# Proteome of human HEK293 cells lacking mitofusin 1 or 2, with and without re-expression

HEK293 cells were compared across six lines: wild type, wild type carrying an empty vector, knockouts of MFN1 or MFN2, and each knockout stably re-expressing its FLAG-tagged mitofusin. Mitofusins 1 and 2 are outer mitochondrial membrane GTPases that drive mitochondrial fusion. MFN2 also has roles beyond fusion, including contacts with the endoplasmic reticulum and protein quality control. The re-expression lines let changes caused by losing the gene be told apart from quirks of a single knockout clone.

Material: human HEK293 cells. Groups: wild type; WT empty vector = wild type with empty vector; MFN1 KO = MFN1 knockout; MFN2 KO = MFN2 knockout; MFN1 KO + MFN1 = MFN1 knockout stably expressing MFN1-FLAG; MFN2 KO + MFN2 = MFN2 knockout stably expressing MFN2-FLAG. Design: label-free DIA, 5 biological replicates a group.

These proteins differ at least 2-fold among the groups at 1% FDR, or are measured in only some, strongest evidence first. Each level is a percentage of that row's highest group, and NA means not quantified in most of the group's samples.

{"Gene": "RADX", "Name": "RPA-related protein RADX", "wild type": 66, "WT empty vector": 60, "MFN1 KO": 31, "MFN2 KO": 100, "MFN1 KO + MFN1": 22, "MFN2 KO + MFN2": 55}
{"Gene": "INA", "Name": "Alpha-internexin", "wild type": 79, "WT empty vector": 81, "MFN1 KO": 18, "MFN2 KO": 100, "MFN1 KO + MFN1": "NA", "MFN2 KO + MFN2": 41}
{"Gene": "MFN1", "Name": "Mitofusin-1", "wild type": 80, "WT empty vector": 86, "MFN1 KO": "NA", "MFN2 KO": 67, "MFN1 KO + MFN1": 21, "MFN2 KO + MFN2": 100}
{"Gene": "HSDL1", "Name": "Inactive hydroxysteroid dehydrogenase-like protein 1", "wild type": 100, "WT empty vector": 95, "MFN1 KO": 94, "MFN2 KO": 40, "MFN1 KO + MFN1": 90, "MFN2 KO + MFN2": 87}
{"Gene": "DYNLT3", "Name": "Dynein light chain Tctex-type 3", "wild type": 85, "WT empty vector": 87, "MFN1 KO": 53, "MFN2 KO": 100, "MFN1 KO + MFN1": 40, "MFN2 KO + MFN2": 83}
{"Gene": "PTER", "Name": "N-acetyltaurine hydrolase", "wild type": 62, "WT empty vector": 61, "MFN1 KO": 39, "MFN2 KO": 100, "MFN1 KO + MFN1": 41, "MFN2 KO + MFN2": 72}
{"Gene": "CRMP1", "Name": "Dihydropyrimidinase-related protein 1", "wild type": 46, "WT empty vector": 47, "MFN1 KO": 100, "MFN2 KO": 73, "MFN1 KO + MFN1": 51, "MFN2 KO + MFN2": 30}
{"Gene": "TRABD", "Name": "TraB domain-containing protein", "wild type": 94, "WT empty vector": 100, "MFN1 KO": 100, "MFN2 KO": 38, "MFN1 KO + MFN1": 96, "MFN2 KO + MFN2": 86}
{"Gene": "CD44", "Name": "CD44 antigen", "wild type": 79, "WT empty vector": 81, "MFN1 KO": 36, "MFN2 KO": 100, "MFN1 KO + MFN1": 50, "MFN2 KO + MFN2": 80}
{"Gene": "SHPK", "Name": "Sedoheptulokinase", "wild type": 82, "WT empty vector": 78, "MFN1 KO": 100, "MFN2 KO": 69, "MFN1 KO + MFN1": 93, "MFN2 KO + MFN2": 46}
{"Gene": "HSPA2", "Name": "Heat shock-related 70 kDa protein 2", "wild type": 59, "WT empty vector": 58, "MFN1 KO": 47, "MFN2 KO": 100, "MFN1 KO + MFN1": 38, "MFN2 KO + MFN2": 76}
{"Gene": "MFAP3", "Name": "Microfibril-associated glycoprotein 3", "wild type": 85, "WT empty vector": 95, "MFN1 KO": 100, "MFN2 KO": 44, "MFN1 KO + MFN1": 97, "MFN2 KO + MFN2": 86}
{"Gene": "MT-ND4", "Name": "NADH-ubiquinone oxidoreductase chain 4", "wild type": 98, "WT empty vector": 93, "MFN1 KO": 97, "MFN2 KO": 45, "MFN1 KO + MFN1": 100, "MFN2 KO + MFN2": 88}
{"Gene": "TDRKH", "Name": "Tudor and KH domain-containing protein", "wild type": 100, "WT empty vector": 89, "MFN1 KO": 98, "MFN2 KO": 42, "MFN1 KO + MFN1": 98, "MFN2 KO + MFN2": 83}
{"Gene": "ANXA1", "Name": "Annexin A1", "wild type": 36, "WT empty vector": 37, "MFN1 KO": 40, "MFN2 KO": 100, "MFN1 KO + MFN1": 51, "MFN2 KO + MFN2": 47}
{"Gene": "IREB2", "Name": "Iron-responsive element-binding protein 2", "wild type": 61, "WT empty vector": 70, "MFN1 KO": 100, "MFN2 KO": 35, "MFN1 KO + MFN1": 75, "MFN2 KO + MFN2": 54}
{"Gene": "MTFP1", "Name": "Mitochondrial fission process protein 1", "wild type": 92, "WT empty vector": 94, "MFN1 KO": 88, "MFN2 KO": 44, "MFN1 KO + MFN1": 90, "MFN2 KO + MFN2": 100}
{"Gene": "CARMIL2", "Name": "Capping protein, Arp2/3 and myosin-I linker protein 2", "wild type": 68, "WT empty vector": 66, "MFN1 KO": 43, "MFN2 KO": 100, "MFN1 KO + MFN1": 40, "MFN2 KO + MFN2": 53}
{"Gene": "ENDOG", "Name": "Endonuclease G, mitochondrial", "wild type": 99, "WT empty vector": 100, "MFN1 KO": 84, "MFN2 KO": 44, "MFN1 KO + MFN1": 92, "MFN2 KO + MFN2": 88}
{"Gene": "MAP7D2", "Name": "MAP7 domain-containing protein 2", "wild type": 89, "WT empty vector": 83, "MFN1 KO": 100, "MFN2 KO": 44, "MFN1 KO + MFN1": 99, "MFN2 KO + MFN2": "NA"}
{"Gene": "CTH", "Name": "Cystathionine gamma-lyase", "wild type": 45, "WT empty vector": 48, "MFN1 KO": 50, "MFN2 KO": 100, "MFN1 KO + MFN1": 48, "MFN2 KO + MFN2": 45}
{"Gene": "DVL2", "Name": "Segment polarity protein dishevelled homolog DVL-2", "wild type": 100, "WT empty vector": 96, "MFN1 KO": 83, "MFN2 KO": 76, "MFN1 KO + MFN1": 94, "MFN2 KO + MFN2": 49}
{"Gene": "ADIPOR1", "Name": "Adiponectin receptor protein 1", "wild type": 87, "WT empty vector": 87, "MFN1 KO": 96, "MFN2 KO": 44, "MFN1 KO + MFN1": 100, "MFN2 KO + MFN2": 75}
{"Gene": "ALDH1L2", "Name": "Mitochondrial 10-formyltetrahydrofolate dehydrogenase", "wild type": 30, "WT empty vector": 27, "MFN1 KO": "NA", "MFN2 KO": 100, "MFN1 KO + MFN1": "NA", "MFN2 KO + MFN2": "NA"}
{"Gene": "NDUFB7", "Name": "NADH dehydrogenase [ubiquinone] 1 beta subcomplex subunit 7", "wild type": 85, "WT empty vector": 88, "MFN1 KO": 100, "MFN2 KO": 49, "MFN1 KO + MFN1": 89, "MFN2 KO + MFN2": 68}
{"Gene": "FADS2", "Name": "Acyl-CoA 6-desaturase", "wild type": 91, "WT empty vector": 91, "MFN1 KO": 100, "MFN2 KO": 37, "MFN1 KO + MFN1": 80, "MFN2 KO + MFN2": 95}
{"Gene": "MARCHF5", "Name": "E3 ubiquitin-protein ligase MARCHF5", "wild type": 87, "WT empty vector": 80, "MFN1 KO": 62, "MFN2 KO": 35, "MFN1 KO + MFN1": 91, "MFN2 KO + MFN2": 100}
{"Gene": "COX11", "Name": "Cytochrome c oxidase assembly protein COX11, mitochondrial", "wild type": 98, "WT empty vector": 93, "MFN1 KO": 100, "MFN2 KO": 43, "MFN1 KO + MFN1": 89, "MFN2 KO + MFN2": 83}
{"Gene": "ASS1", "Name": "Argininosuccinate synthase", "wild type": 40, "WT empty vector": 42, "MFN1 KO": 43, "MFN2 KO": 100, "MFN1 KO + MFN1": 44, "MFN2 KO + MFN2": 41}
{"Gene": "CD99", "Name": "CD99 antigen", "wild type": 48, "WT empty vector": 42, "MFN1 KO": 26, "MFN2 KO": 100, "MFN1 KO + MFN1": 29, "MFN2 KO + MFN2": 69}
{"Gene": "MTRF1L", "Name": "Peptide chain release factor 1-like, mitochondrial", "wild type": 94, "WT empty vector": 94, "MFN1 KO": 85, "MFN2 KO": 47, "MFN1 KO + MFN1": 90, "MFN2 KO + MFN2": 100}
{"Gene": "MTCH1", "Name": "Mitochondrial carrier homolog 1", "wild type": 96, "WT empty vector": 99, "MFN1 KO": 100, "MFN2 KO": 39, "MFN1 KO + MFN1": 97, "MFN2 KO + MFN2": 89}
{"Gene": "ABCB8", "Name": "Mitochondrial potassium channel ATP-binding subunit", "wild type": 98, "WT empty vector": 96, "MFN1 KO": 100, "MFN2 KO": 51, "MFN1 KO + MFN1": 92, "MFN2 KO + MFN2": 49}
{"Gene": "HMGCS1", "Name": "Hydroxymethylglutaryl-CoA synthase, cytoplasmic", "wild type": 58, "WT empty vector": 59, "MFN1 KO": 100, "MFN2 KO": 45, "MFN1 KO + MFN1": 73, "MFN2 KO + MFN2": 68}
{"Gene": "NT5C3A", "Name": "Cytosolic 5'-nucleotidase 3A", "wild type": 96, "WT empty vector": 95, "MFN1 KO": 93, "MFN2 KO": 48, "MFN1 KO + MFN1": 99, "MFN2 KO + MFN2": 100}
{"Gene": "DDX28", "Name": "Probable ATP-dependent RNA helicase DDX28", "wild type": 99, "WT empty vector": 90, "MFN1 KO": 99, "MFN2 KO": 46, "MFN1 KO + MFN1": 100, "MFN2 KO + MFN2": 88}
{"Gene": "ATP5MK", "Name": "ATP synthase F(0) complex subunit k, mitochondrial", "wild type": 100, "WT empty vector": 97, "MFN1 KO": 84, "MFN2 KO": 46, "MFN1 KO + MFN1": 94, "MFN2 KO + MFN2": 97}
{"Gene": "NDUFA11", "Name": "NADH dehydrogenase [ubiquinone] 1 alpha subcomplex subunit 11", "wild type": 80, "WT empty vector": 81, "MFN1 KO": 100, "MFN2 KO": 49, "MFN1 KO + MFN1": 89, "MFN2 KO + MFN2": 75}
{"Gene": "PUSL1", "Name": "tRNA pseudouridine synthase-like 1", "wild type": 94, "WT empty vector": 89, "MFN1 KO": 77, "MFN2 KO": 48, "MFN1 KO + MFN1": 85, "MFN2 KO + MFN2": 100}
{"Gene": "MRPL30", "Name": "Large ribosomal subunit protein uL30m", "wild type": 100, "WT empty vector": 99, "MFN1 KO": 97, "MFN2 KO": 48, "MFN1 KO + MFN1": 95, "MFN2 KO + MFN2": 90}
{"Gene": "PCK2", "Name": "Phosphoenolpyruvate carboxykinase [GTP], mitochondrial", "wild type": 47, "WT empty vector": 48, "MFN1 KO": 48, "MFN2 KO": 100, "MFN1 KO + MFN1": 46, "MFN2 KO + MFN2": 49}
{"Gene": "NFU1", "Name": "NFU1 iron-sulfur cluster scaffold homolog, mitochondrial", "wild type": 96, "WT empty vector": 95, "MFN1 KO": 92, "MFN2 KO": 44, "MFN1 KO + MFN1": 94, "MFN2 KO + MFN2": 100}
{"Gene": "TIMM17A", "Name": "Mitochondrial import inner membrane translocase subunit Tim17-A", "wild type": 100, "WT empty vector": 87, "MFN1 KO": 85, "MFN2 KO": 40, "MFN1 KO + MFN1": 87, "MFN2 KO + MFN2": 84}
{"Gene": "CPT1A", "Name": "Carnitine O-palmitoyltransferase 1, liver isoform", "wild type": 74, "WT empty vector": 75, "MFN1 KO": 100, "MFN2 KO": 51, "MFN1 KO + MFN1": 79, "MFN2 KO + MFN2": 44}
{"Gene": "SELENOH", "Name": "Selenoprotein H", "wild type": 44, "WT empty vector": 45, "MFN1 KO": 59, "MFN2 KO": 100, "MFN1 KO + MFN1": 56, "MFN2 KO + MFN2": 65}
{"Gene": "FREM2", "Name": "FRAS1-related extracellular matrix protein 2", "wild type": 100, "WT empty vector": 99, "MFN1 KO": 83, "MFN2 KO": 47, "MFN1 KO + MFN1": 91, "MFN2 KO + MFN2": 78}
{"Gene": "MSANTD7", "Name": "Myb/SANT-like DNA-binding domain-containing protein 7", "wild type": 73, "WT empty vector": 72, "MFN1 KO": 42, "MFN2 KO": 100, "MFN1 KO + MFN1": 59, "MFN2 KO + MFN2": 82}
{"Gene": "IFRD1", "Name": "Interferon-related developmental regulator 1", "wild type": 44, "WT empty vector": 46, "MFN1 KO": 54, "MFN2 KO": 100, "MFN1 KO + MFN1": 44, "MFN2 KO + MFN2": "NA"}
{"Gene": "ATP5MG", "Name": "ATP synthase F(0) complex subunit g, mitochondrial", "wild type": 85, "WT empty vector": 83, "MFN1 KO": 85, "MFN2 KO": 49, "MFN1 KO + MFN1": 89, "MFN2 KO + MFN2": 100}
{"Gene": "SLC7A11", "Name": "Cystine/glutamate transporter", "wild type": 33, "WT empty vector": 46, "MFN1 KO": 44, "MFN2 KO": 100, "MFN1 KO + MFN1": 26, "MFN2 KO + MFN2": 28}
{"Gene": "MRC2", "Name": "C-type mannose receptor 2", "wild type": 46, "WT empty vector": 39, "MFN1 KO": 34, "MFN2 KO": 100, "MFN1 KO + MFN1": "NA", "MFN2 KO + MFN2": 48}
{"Gene": "PIK3R3", "Name": "Phosphatidylinositol 3-kinase regulatory subunit gamma", "wild type": 72, "WT empty vector": 71, "MFN1 KO": 100, "MFN2 KO": 45, "MFN1 KO + MFN1": 77, "MFN2 KO + MFN2": 90}
{"Gene": "CPS1", "Name": "Carbamoyl-phosphate synthase [ammonia], mitochondrial", "wild type": 71, "WT empty vector": 84, "MFN1 KO": 79, "MFN2 KO": 79, "MFN1 KO + MFN1": 48, "MFN2 KO + MFN2": 100}
{"Gene": "ATP5MF", "Name": "ATP synthase F(0) complex subunit f, mitochondrial", "wild type": 89, "WT empty vector": 89, "MFN1 KO": 78, "MFN2 KO": 48, "MFN1 KO + MFN1": 84, "MFN2 KO + MFN2": 100}
{"Gene": "MT-ND5", "Name": "NADH-ubiquinone oxidoreductase chain 5", "wild type": 87, "WT empty vector": 89, "MFN1 KO": 90, "MFN2 KO": 49, "MFN1 KO + MFN1": 100, "MFN2 KO + MFN2": 66}
{"Gene": "SSBP1", "Name": "Single-stranded DNA-binding protein, mitochondrial", "wild type": 78, "WT empty vector": 80, "MFN1 KO": 100, "MFN2 KO": 58, "MFN1 KO + MFN1": 79, "MFN2 KO + MFN2": 43}
{"Gene": "EML3", "Name": "Echinoderm microtubule-associated protein-like 3", "wild type": 64, "WT empty vector": 69, "MFN1 KO": 49, "MFN2 KO": 100, "MFN1 KO + MFN1": 64, "MFN2 KO + MFN2": 67}
{"Gene": "CNNM1", "Name": "Metal transporter CNNM1", "wild type": 100, "WT empty vector": 98, "MFN1 KO": "NA", "MFN2 KO": 81, "MFN1 KO + MFN1": 49, "MFN2 KO + MFN2": 93}
{"Gene": "NEBL", "Name": "Nebulette", "wild type": 50, "WT empty vector": 49, "MFN1 KO": "NA", "MFN2 KO": 100, "MFN1 KO + MFN1": "NA", "MFN2 KO + MFN2": 49}
{"Gene": "MT-ATP6", "Name": "ATP synthase F(0) complex subunit a", "wild type": 97, "WT empty vector": 100, "MFN1 KO": 99, "MFN2 KO": 49, "MFN1 KO + MFN1": 99, "MFN2 KO + MFN2": 90}
{"Gene": "ANXA11", "Name": "Annexin A11", "wild type": 75, "WT empty vector": 71, "MFN1 KO": 49, "MFN2 KO": 92, "MFN1 KO + MFN1": 72, "MFN2 KO + MFN2": 100}
{"Gene": "METTL15", "Name": "12S rRNA N(4)-cytidine methyltransferase METTL15", "wild type": 95, "WT empty vector": 89, "MFN1 KO": 73, "MFN2 KO": 47, "MFN1 KO + MFN1": 81, "MFN2 KO + MFN2": 100}
{"Gene": "MRPS10", "Name": "Small ribosomal subunit protein uS10m", "wild type": 97, "WT empty vector": 100, "MFN1 KO": 79, "MFN2 KO": 49, "MFN1 KO + MFN1": 87, "MFN2 KO + MFN2": 87}
{"Gene": "P2RX4", "Name": "P2X purinoceptor 4", "wild type": 56, "WT empty vector": 47, "MFN1 KO": 57, "MFN2 KO": 100, "MFN1 KO + MFN1": 64, "MFN2 KO + MFN2": 55}
{"Gene": "CSPG4", "Name": "Chondroitin sulfate proteoglycan 4", "wild type": 53, "WT empty vector": 41, "MFN1 KO": 51, "MFN2 KO": 100, "MFN1 KO + MFN1": 51, "MFN2 KO + MFN2": 63}
{"Gene": "PTOV1", "Name": "Prostate tumor-overexpressed gene 1 protein", "wild type": 84, "WT empty vector": 76, "MFN1 KO": 90, "MFN2 KO": 49, "MFN1 KO + MFN1": 100, "MFN2 KO + MFN2": 81}
{"Gene": "KIAA1217", "Name": "Sickle tail protein homolog", "wild type": 90, "WT empty vector": 100, "MFN1 KO": 62, "MFN2 KO": 93, "MFN1 KO + MFN1": 94, "MFN2 KO + MFN2": 48}
{"Gene": "SMARCD3", "Name": "SWI/SNF-related matrix-associated actin-dependent regulator of chromatin subfamily D member 3", "wild type": 66, "WT empty vector": 67, "MFN1 KO": 60, "MFN2 KO": 100, "MFN1 KO + MFN1": 71, "MFN2 KO + MFN2": 48}
{"Gene": "ABCA3", "Name": "Phospholipid-transporting ATPase ABCA3", "wild type": 69, "WT empty vector": 59, "MFN1 KO": 57, "MFN2 KO": 100, "MFN1 KO + MFN1": 47, "MFN2 KO + MFN2": 65}
{"Gene": "CISD3", "Name": "CDGSH iron-sulfur domain-containing protein 3, mitochondrial", "wild type": 100, "WT empty vector": 87, "MFN1 KO": 94, "MFN2 KO": 49, "MFN1 KO + MFN1": 97, "MFN2 KO + MFN2": 83}
{"Gene": "ATP5MJ", "Name": "ATP synthase F(0) complex subunit j, mitochondrial", "wild type": 81, "WT empty vector": 96, "MFN1 KO": 92, "MFN2 KO": 49, "MFN1 KO + MFN1": 100, "MFN2 KO + MFN2": 96}

Many mitochondrial proteins are lowest in the MFN2 knockout, at roughly 40–50% of their peak, and largely recover when MFN2 is re-expressed. These include mtDNA-encoded NADH dehydrogenase subunits, COX11, MRPS10 and ATP5MJ. Cytosolic enzymes such as ASS1 and CTH, and annexin A1, peak about twofold in the MFN2 knockout. MFN1 is not detected in the MFN1 knockout and is restored only to about a quarter of wild-type level in its re-expression line, so that line is a partial rescue; the knockout and rescue lines are separate clones.